## Proteins of circulating plasma extracellular vesicles in preterm and term human neonates on days 1 and 3 of life

Extracellular vesicles (EVs) are membrane-bound particles shed into the blood by platelets, blood cells, endothelium and tissues, and they help support clotting. Here, EVs were isolated from the blood plasma of early preterm and healthy full-term newborns, sampled on the first or third day of life, to see how their protein cargo differs during perinatal adaptation. The proteins were identified and quantified by label-free mass spectrometry.

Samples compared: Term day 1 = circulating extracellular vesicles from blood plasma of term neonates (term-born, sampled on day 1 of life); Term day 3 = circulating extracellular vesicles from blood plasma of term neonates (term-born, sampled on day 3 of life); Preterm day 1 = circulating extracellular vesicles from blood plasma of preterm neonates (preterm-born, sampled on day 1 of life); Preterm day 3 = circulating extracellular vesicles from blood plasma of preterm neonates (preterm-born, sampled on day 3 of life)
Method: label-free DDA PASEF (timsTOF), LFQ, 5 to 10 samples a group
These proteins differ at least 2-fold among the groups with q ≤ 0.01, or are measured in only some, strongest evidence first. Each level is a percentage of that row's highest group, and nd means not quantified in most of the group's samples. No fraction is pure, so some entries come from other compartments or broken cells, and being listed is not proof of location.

Gene	Term day 1	Term day 3	Preterm day 1	Preterm day 3
AFP	11	8	100	91
VWF	8	10	100	6
POSTN	24	14	100	77
IGHA1	2	100	nd	4
HSPG2	21	25	100	66
COL5A1	nd	15	100	53
FN1	25	57	100	24
COL2A1	30	13	68	100
HBM	18	9	100	26
SPP1	28	19	98	100
FCGR3B	100	69	21	18
TNC	27	20	77	100
HRG	55	100	27	22
TGFBI	55	35	100	77
HPR	86	100	20	25
COL6A1	33	29	100	75
APCS	53	100	17	90
CDH5	38	33	94	100
IGHM	19	100	23	21
F9	100	82	25	84
APOD	72	100	24	77
NID1	44	36	100	63
HBB	100	80	30	36
COL1A1	31	42	100	79
ORM2	100	86	35	55
ENO1	44	30	100	33
C6	83	100	45	79
ACTG1/ACTB	49	37	100	61
CPN2	51	100	39	36
COL6A3	47	38	100	62
AGT	62	48	91	100
IGKV2-28/IGKV2D-28	100	66	53	48
APOA2	45	100	65	62

Alpha-fetoprotein, a fetal serum protein that is normally higher the earlier a baby is born, is far higher in both preterm groups than in term infants. Preterm day-1 vesicles also carry more extracellular-matrix proteins (collagens, fibronectin, periostin, nidogen-1) and hemoglobin mu. Plasma EV preparations co-isolate abundant plasma proteins, immunoglobulins and hemoglobin.